**Protein levels in human Calu-3 lung epithelial cells over 24 hours of SARS-CoV or SARS-CoV-2 infection versus mock (1 to 154 of 308)**

Calu-3 cells, a human lung adenocarcinoma line with airway epithelial features that supports coronavirus replication, were infected at high multiplicity with SARS-CoV or SARS-CoV-2, or mock-treated with medium alone. After one hour the inoculum was replaced with fresh medium, and cells were collected at 2, 6, 10 and 24 hours. Whole-cell proteomes were measured alongside the viral proteins, so host responses such as interferon-stimulated gene induction can be followed over time in each arm.

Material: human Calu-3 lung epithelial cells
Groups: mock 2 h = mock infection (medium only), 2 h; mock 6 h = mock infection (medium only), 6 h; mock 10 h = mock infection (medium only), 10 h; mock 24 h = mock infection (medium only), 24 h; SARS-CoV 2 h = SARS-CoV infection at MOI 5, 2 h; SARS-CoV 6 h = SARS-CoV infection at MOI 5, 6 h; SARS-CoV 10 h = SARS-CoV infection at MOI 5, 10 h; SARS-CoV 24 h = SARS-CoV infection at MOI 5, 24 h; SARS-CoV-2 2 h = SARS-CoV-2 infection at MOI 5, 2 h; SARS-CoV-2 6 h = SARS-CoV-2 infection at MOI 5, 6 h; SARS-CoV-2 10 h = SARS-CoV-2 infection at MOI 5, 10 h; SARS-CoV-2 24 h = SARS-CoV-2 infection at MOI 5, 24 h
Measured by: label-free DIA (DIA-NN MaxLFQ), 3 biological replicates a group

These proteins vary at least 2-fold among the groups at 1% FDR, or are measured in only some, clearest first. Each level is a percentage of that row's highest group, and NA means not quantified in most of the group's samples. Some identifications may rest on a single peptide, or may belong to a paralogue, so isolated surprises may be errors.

Gene name,Description,Matched species,mock 2 h,mock 6 h,mock 10 h,mock 24 h,SARS-CoV 2 h,SARS-CoV 6 h,SARS-CoV 10 h,SARS-CoV 24 h,SARS-CoV-2 2 h,SARS-CoV-2 6 h,SARS-CoV-2 10 h,SARS-CoV-2 24 h
M,Membrane protein,Severe acute respiratory syndrome coronavirus,NA,NA,NA,NA,NA,2,24,100,NA,NA,2,20
RRM2,Ribonucleoside-diphosphate reductase subunit M2,Homo sapiens,18,31,53,100,16,27,51,100,19,32,51,100
3a,ORF3a protein,Severe acute respiratory syndrome coronavirus,NA,NA,NA,NA,NA,3,19,100,NA,NA,7,100
S,Spike glycoprotein,Severe acute respiratory syndrome coronavirus 2,NA,NA,NA,NA,NA,2,13,53,NA,NA,10,100
TPX2,Targeting protein for Xklp2,Homo sapiens,29,33,44,100,29,33,42,98,28,33,42,94
KIF22,Kinesin-like protein KIF22,Homo sapiens,31,37,56,100,29,36,51,97,29,36,52,98
RRM1,Ribonucleoside-diphosphate reductase large subunit,Homo sapiens,29,42,62,100,27,39,63,95,30,44,60,95
N,Nucleoprotein,Severe acute respiratory syndrome coronavirus 2,NA,NA,NA,NA,8,9,26,83,4,6,16,100
KIFC1,Kinesin-like protein KIFC1,Homo sapiens,35,39,49,98,32,36,47,99,34,36,47,100
MUC20,Mucin-20,Homo sapiens,98,62,38,25,100,56,33,23,92,50,35,19
ANLN,Anillin,Homo sapiens,35,42,51,98,34,39,51,95,34,42,50,100
SHCBP1,SHC SH2 domain-binding protein 1,Homo sapiens,29,35,48,100,30,34,50,90,30,38,49,91
MKI67,Proliferation marker protein Ki-67,Homo sapiens,36,42,51,100,36,41,51,96,36,42,49,95
GMNN,Geminin,Homo sapiens,32,47,68,100,29,46,67,98,30,45,65,94
KIF2C,Kinesin-like protein KIF2C,Homo sapiens,27,36,43,100,30,32,42,94,31,35,45,96
GTSE1,G2 and S phase-expressed protein 1,Homo sapiens,30,29,43,100,26,28,41,93,28,30,39,91
KIF20A,Kinesin-like protein KIF20A,Homo sapiens,32,32,39,100,28,31,38,96,32,27,38,95
ECT2,Protein ECT2,Homo sapiens,33,41,51,100,32,39,51,98,34,42,50,97
TIMELESS,Protein timeless homolog,Homo sapiens,34,45,60,100,29,43,61,96,32,47,54,100
S100A6,Protein S100-A6,Homo sapiens,39,19,2,15,100,8,4,23,41,26,72,18
TK1,"Thymidine kinase, cytosolic",Homo sapiens,13,30,41,100,26,28,40,87,24,37,47,98
AURKB,Aurora kinase B,Homo sapiens,23,33,41,96,25,29,37,90,24,31,38,100
TOP2A,DNA topoisomerase 2-alpha,Homo sapiens,39,41,46,100,37,39,45,93,38,39,46,98
DLGAP5,Disks large-associated protein 5,Homo sapiens,30,34,45,100,30,32,43,95,32,36,43,93
CCNB2,G2/mitotic-specific cyclin-B2,Homo sapiens,27,33,44,100,26,32,44,90,28,35,44,89
IQGAP3,Ras GTPase-activating-like protein IQGAP3,Homo sapiens,35,38,47,100,33,38,46,96,34,38,43,96
NUSAP1,Nucleolar and spindle-associated protein 1,Homo sapiens,27,30,42,100,29,29,38,95,26,30,40,95
PLK1,Serine/threonine-protein kinase PLK1,Homo sapiens,33,37,46,100,32,36,48,92,32,40,45,93
ATAD2,ATPase family AAA domain-containing protein 2,Homo sapiens,40,51,72,100,36,50,69,94,40,54,68,93
UBE2S,Ubiquitin-conjugating enzyme E2 S,Homo sapiens,30,42,53,100,28,36,52,94,29,39,53,95
CDC20,Cell division cycle protein 20 homolog,Homo sapiens,32,36,51,98,28,37,52,94,27,35,51,100
RACGAP1,Rac GTPase-activating protein 1,Homo sapiens,34,33,42,100,31,36,44,97,28,37,39,92
PRC1,Protein regulator of cytokinesis 1,Homo sapiens,37,40,49,94,32,39,46,89,33,40,46,100
CENPM,Centromere protein M,Homo sapiens,31,41,60,100,28,40,57,96,31,42,57,94
DHFR,Dihydrofolate reductase,Homo sapiens,40,50,63,100,33,46,63,97,38,50,60,97
CDCA5,Sororin,Homo sapiens,33,46,59,100,34,40,55,95,35,41,56,96
FAM83D,Protein FAM83D,Homo sapiens,37,41,46,99,34,36,45,100,38,39,47,94
LIG1,DNA ligase 1,Homo sapiens,41,54,64,98,38,46,61,96,42,47,60,100
CKAP2,Cytoskeleton-associated protein 2,Homo sapiens,37,46,57,96,39,49,54,96,38,45,50,100
7a,ORF7a protein,Severe acute respiratory syndrome coronavirus 2,NA,NA,NA,NA,NA,NA,4,28,NA,NA,NA,100
KIF23,Kinesin-like protein KIF23,Homo sapiens,37,41,54,100,35,43,53,96,36,40,52,97
TACC3,Transforming acidic coiled-coil-containing protein 3,Homo sapiens,39,46,62,100,38,47,61,94,38,46,57,100
AURKA,Aurora kinase A,Homo sapiens,35,42,51,100,27,36,46,89,31,36,46,92
CENPF,Centromere protein F,Homo sapiens,37,39,52,100,33,37,48,99,32,37,49,98
ASF1B,Histone chaperone ASF1B,Homo sapiens,34,47,81,100,31,48,78,87,37,55,72,90
TYMS,Thymidylate synthase,Homo sapiens,40,55,78,100,36,56,77,100,32,55,77,97
ZWINT,Outer kinetochore KNL1 complex subunit ZWINT,Homo sapiens,37,48,74,100,30,49,70,82,36,48,73,88
PRSS1,Serine protease 1,Homo sapiens,100,85,76,22,100,88,64,NA,96,71,66,NA
CCNB1,G2/mitotic-specific cyclin-B1,Homo sapiens,38,40,53,100,39,40,49,96,36,45,51,93
CDK1,Cyclin-dependent kinase 1,Homo sapiens,48,52,62,100,43,50,61,97,45,53,60,98
CIT,Citron Rho-interacting kinase,Homo sapiens,38,44,48,100,39,39,45,99,38,40,46,94
CDC45,Cell division control protein 45 homolog,Homo sapiens,39,54,75,100,33,58,74,99,40,55,71,92
PCLAF,PCNA-associated factor,Homo sapiens,24,40,77,100,27,44,64,84,28,48,75,87
UBE2T,Ubiquitin-conjugating enzyme E2 T,Homo sapiens,36,55,69,100,34,54,61,91,37,55,62,98
CDCA8,Borealin,Homo sapiens,39,39,54,100,34,42,51,98,30,45,51,93
ELF3,ETS-related transcription factor Elf-3,Homo sapiens,88,36,37,69,100,31,35,60,89,34,45,66
FN1,Fibronectin,Homo sapiens,46,61,50,36,95,100,78,47,47,59,53,38
KIF11,Kinesin-like protein KIF11,Homo sapiens,45,50,63,99,42,49,61,96,42,50,60,100
KPNA2,Importin subunit alpha-1,Homo sapiens,44,54,61,100,44,54,64,93,46,56,65,94
NEGR1,Neuronal growth regulator 1,Homo sapiens,39,44,63,100,35,56,68,91,42,52,61,85
SMTN,Smoothelin,Homo sapiens,43,47,64,99,39,46,59,100,40,45,57,95
FANCI,Fanconi anemia group I protein,Homo sapiens,49,53,63,100,44,57,64,96,47,57,61,95
INCENP,Inner centromere protein,Homo sapiens,42,47,60,97,44,48,59,90,38,47,58,100
GINS4,DNA replication complex GINS protein SLD5,Homo sapiens,43,59,79,100,39,60,78,87,42,59,73,91
CDCA2,Cell division cycle-associated protein 2,Homo sapiens,22,39,52,99,40,42,51,93,38,54,49,100
HELLS,Lymphoid-specific helicase,Homo sapiens,41,54,73,100,38,50,73,93,42,53,68,96
PFKFB3,"6-phosphofructo-2-kinase/fructose-2,6-bisphosphatase 3",Homo sapiens,91,85,68,47,98,85,76,46,100,88,75,48
RAD51AP1,RAD51-associated protein 1,Homo sapiens,NA,38,58,100,29,38,61,90,25,41,59,96
TTK,Dual specificity protein kinase TTK,Homo sapiens,38,48,58,100,45,50,59,96,45,56,57,94
CYP1B1,Cytochrome P450 1B1,Homo sapiens,42,92,85,63,52,96,100,63,41,99,88,53
SOD3,Extracellular superoxide dismutase [Cu-Zn],Homo sapiens,43,57,77,100,42,65,76,94,41,60,70,95
NCAPG2,Condensin-2 complex subunit G2,Homo sapiens,43,49,56,100,39,46,59,94,44,44,54,93
THBS1,Thrombospondin-1,Homo sapiens,50,86,81,45,56,100,90,54,48,91,82,49
KIF4A,Chromosome-associated kinesin KIF4A,Homo sapiens,47,43,56,98,47,43,57,97,43,49,55,100
PBK,Lymphokine-activated killer T-cell-originated protein kinase,Homo sapiens,44,43,52,100,45,46,53,98,42,49,50,95
GABRP,Gamma-aminobutyric acid receptor subunit pi,Homo sapiens,96,68,52,48,96,81,54,45,100,77,54,44
CHAF1B,Chromatin assembly factor 1 subunit B,Homo sapiens,45,57,75,97,41,57,69,94,48,58,67,100
HMMR,Hyaluronan mediated motility receptor,Homo sapiens,43,48,58,100,46,48,58,99,44,45,52,100
UHRF1,E3 ubiquitin-protein ligase UHRF1,Homo sapiens,54,72,86,99,44,66,86,96,51,75,83,100
FAM111B,Serine protease FAM111B,Homo sapiens,39,55,75,100,37,64,85,89,40,68,80,94
MASTL,Serine/threonine-protein kinase greatwall,Homo sapiens,44,47,59,86,46,46,55,87,45,50,60,100
PDE1C,"Dual specificity calcium/calmodulin-dependent 3',5'-cyclic nucleotide phosphodiesterase 1C",Homo sapiens,51,54,69,100,42,50,66,94,47,42,63,96
CEP55,Centrosomal protein of 55 kDa,Homo sapiens,42,41,49,100,40,41,48,92,38,49,51,83
CDCA3,Cell division cycle-associated protein 3,Homo sapiens,27,30,44,100,27,22,44,100,27,28,44,98
CIP2A,Protein CIP2A,Homo sapiens,49,53,67,98,43,54,65,99,47,51,63,100
NDC80,Kinetochore protein NDC80 homolog,Homo sapiens,56,52,48,100,57,50,52,97,53,50,53,94
RTL5,Retrotransposon Gag-like protein 5,Homo sapiens,89,86,5,74,100,8,NA,78,93,13,71,75
CKAP2L,Cytoskeleton-associated protein 2-like,Homo sapiens,28,37,52,95,30,34,48,100,27,35,41,91
SPC25,Kinetochore protein Spc25,Homo sapiens,43,53,54,100,44,46,56,98,45,47,59,97
MLPH,Melanophilin,Homo sapiens,90,83,66,48,100,84,59,47,91,75,64,47
CDC6,Cell division control protein 6 homolog,Homo sapiens,51,67,89,100,45,66,100,91,49,71,86,94
ZNF683,Tissue-resident T-cell transcription regulator protein ZNF683,Homo sapiens,17,44,34,21,15,100,36,43,16,75,36,28
NDRG1,Protein NDRG1,Homo sapiens,80,64,58,35,100,72,39,45,78,49,49,35
LUM,Lumican,Homo sapiens,26,64,40,28,27,100,39,59,24,77,41,36
PKMYT1,Membrane-associated tyrosine- and threonine-specific cdc2-inhibitory kinase,Homo sapiens,40,58,73,98,38,53,70,94,40,48,68,100
PRIM2,DNA primase large subunit,Homo sapiens,51,59,72,98,49,56,73,96,50,57,71,100
FIGNL1,Fidgetin-like protein 1,Homo sapiens,53,59,70,97,48,58,74,100,56,63,71,99
CEP89,Centrosomal protein of 89 kDa,Homo sapiens,28,58,49,26,22,100,43,57,20,78,42,35
CHEK1,Serine/threonine-protein kinase Chk1,Homo sapiens,48,65,75,100,47,66,80,95,47,69,75,95
FANCD2,Fanconi anemia group D2 protein,Homo sapiens,50,56,66,100,48,54,62,91,53,55,60,98
PRR11,Proline-rich protein 11,Homo sapiens,23,NA,50,100,37,NA,47,87,32,38,44,95
AFM,Afamin,Homo sapiens,25,57,36,34,23,100,32,56,19,91,35,34
C4A,Complement C4-A,Homo sapiens,36,70,37,25,25,100,39,54,18,88,47,32
POLA2,DNA polymerase alpha subunit B,Homo sapiens,43,55,60,100,41,51,69,95,47,57,63,91
FBLN1,Fibulin-1,Homo sapiens,30,50,32,38,88,100,61,56,37,67,37,41
SPC24,Kinetochore protein Spc24,Homo sapiens,46,46,52,100,45,50,58,94,42,55,55,90
A1BG,Alpha-1B-glycoprotein,Homo sapiens,30,68,39,36,27,100,35,59,24,85,44,39
SKA3,Spindle and kinetochore-associated protein 3,Homo sapiens,39,44,48,100,47,45,52,95,42,52,59,83
FANCA,Fanconi anemia group A protein,Homo sapiens,24,33,23,92,18,NA,30,100,30,NA,21,94
KIF15,Kinesin-like protein KIF15,Homo sapiens,39,43,60,100,40,43,53,89,42,56,52,94
CENPH,Centromere protein H,Homo sapiens,NA,51,65,88,28,35,48,100,41,43,54,97
COL1A1,Collagen alpha-1(I) chain,Homo sapiens,22,65,47,23,22,100,42,33,20,77,35,33
BCAS1,Breast carcinoma-amplified sequence 1,Homo sapiens,98,95,71,45,100,80,62,56,99,78,75,48
SKA1,SKA complex subunit 1,Homo sapiens,33,48,52,100,39,47,57,99,35,48,54,99
ENY2,Transcription and mRNA export factor ENY2,Homo sapiens,26,14,9,17,82,16,14,49,22,37,100,31
SERPINF1,Pigment epithelium-derived factor,Homo sapiens,33,61,43,27,31,100,41,53,28,80,45,34
CLDN2,Claudin-2,Homo sapiens,28,NA,49,100,17,NA,54,92,24,22,39,68
GPRC5C,G-protein coupled receptor family C group 5 member C,Homo sapiens,97,78,69,46,100,74,68,59,85,64,67,52
SCD,Stearoyl-CoA desaturase,Homo sapiens,85,64,60,36,91,100,73,41,82,69,54,33
KIF18B,Kinesin-like protein KIF18B,Homo sapiens,42,41,57,100,32,45,52,93,39,33,56,98
SPDL1,Protein Spindly,Homo sapiens,45,48,63,100,43,55,73,93,46,54,65,96
FIRRM,FIGNL1-interacting regulator of recombination and mitosis,Homo sapiens,47,48,67,100,41,40,58,90,42,37,58,96
WDR62,WD repeat-containing protein 62,Homo sapiens,40,40,47,91,30,35,53,97,36,33,48,100
TIPIN,TIMELESS-interacting protein,Homo sapiens,39,55,88,91,39,70,88,86,48,70,77,100
TGFB1,Transforming growth factor beta-1 proprotein,Homo sapiens,32,100,48,31,36,100,44,50,28,78,53,44
CCNA2,Cyclin-A2,Homo sapiens,NA,60,66,95,44,47,65,100,39,45,66,98
TOR3A,Torsin-3A,Homo sapiens,44,59,77,93,45,64,85,100,50,57,71,100
UBE2C,Ubiquitin-conjugating enzyme E2 C,Homo sapiens,37,42,65,95,39,44,55,87,34,48,80,100
MAD2L1,Mitotic spindle assembly checkpoint protein MAD2A,Homo sapiens,45,57,73,100,45,57,70,97,50,65,69,99
HLA-E,"HLA class I histocompatibility antigen, alpha chain E",Homo sapiens,80,69,57,43,100,65,58,38,88,75,57,44
F13A1,Coagulation factor XIII A chain,Homo sapiens,44,51,50,29,88,100,81,43,42,65,39,NA
HJURP,Holliday junction recognition protein,Homo sapiens,49,50,62,97,41,52,60,100,46,46,58,98
SNRPC,U1 small nuclear ribonucleoprotein C,Homo sapiens,56,16,17,21,85,21,19,36,28,48,100,21
SPAG5,Sperm-associated antigen 5,Homo sapiens,45,38,60,99,NA,42,57,96,36,43,53,100
COL10A1,Collagen alpha-1(X) chain,Homo sapiens,32,72,46,46,40,100,48,72,30,88,47,50
ATP13A4,Probable cation-transporting ATPase 13A4,Homo sapiens,100,55,62,46,90,79,49,41,97,67,52,32
ORC6,Origin recognition complex subunit 6,Homo sapiens,26,67,78,98,32,58,84,100,39,62,67,91
MX2,Interferon-induced GTP-binding protein Mx2,Homo sapiens,60,51,47,42,60,49,47,60,59,50,51,100
PDZK1IP1,PDZK1-interacting protein 1,Homo sapiens,78,79,59,41,100,53,54,35,82,92,89,37
KNSTRN,Small kinetochore-associated protein,Homo sapiens,36,NA,42,100,NA,30,39,79,34,NA,48,85
FOSB,Protein FosB,Homo sapiens,94,78,69,34,100,88,59,37,89,85,60,40
MRPL50,Large ribosomal subunit protein mL50,Homo sapiens,28,21,22,20,87,16,15,36,27,54,100,26
CDKN1B,Cyclin-dependent kinase inhibitor 1B,Homo sapiens,97,84,59,34,100,53,54,37,81,49,59,33
NCAPD3,Condensin-2 complex subunit D3,Homo sapiens,53,54,64,100,48,50,68,90,57,55,63,99
SLC38A2,Sodium-coupled neutral amino acid symporter 2,Homo sapiens,84,55,64,NA,100,77,74,58,76,71,78,26
ID1,DNA-binding protein inhibitor ID-1,Homo sapiens,47,42,47,91,74,21,43,86,65,44,62,100
FANCG,Fanconi anemia group G protein,Homo sapiens,NA,NA,32,100,NA,NA,30,NA,NA,22,37,84
MYO15B,Unconventional myosin-XVB,Homo sapiens,45,67,58,43,44,100,47,58,29,100,59,44
COL1A2,Collagen alpha-2(I) chain,Homo sapiens,23,53,29,NA,37,98,40,54,NA,100,36,44
CHMP1B,Charged multivesicular body protein 1b,Homo sapiens,100,77,22,66,90,25,21,49,79,27,54,63
COL3A1,Collagen alpha-1(III) chain,Homo sapiens,37,67,53,42,34,100,48,56,35,87,48,46
DNASE1L1,Deoxyribonuclease-1-like 1,Homo sapiens,48,65,81,88,55,69,88,95,64,62,76,100
RAD18,E3 ubiquitin-protein ligase RAD18,Homo sapiens,NA,56,69,96,42,53,70,93,54,60,69,100
PRADC1,Protease-associated domain-containing protein 1,Homo sapiens,37,47,56,100,NA,NA,63,98,NA,NA,NA,81

Many of the most variable host proteins are cell-cycle and DNA-replication factors (RRM1, RRM2, TK1, PLK1, CCNB2, MKI67, TOP2A), and they rise with time to a similar degree in mock and infected cells, so this trend reflects time in culture after the medium change rather than infection; MUC20 and NDRG1 fall over the same period in all three arms. Viral structural and accessory proteins (M, N, S, ORF3a) are not detected in mock cells and increase steeply by 24 hours in both infected arms. Proteins were grouped by gene name, so a viral row such as N or M may combine the homologous SARS-CoV and SARS-CoV-2 proteins.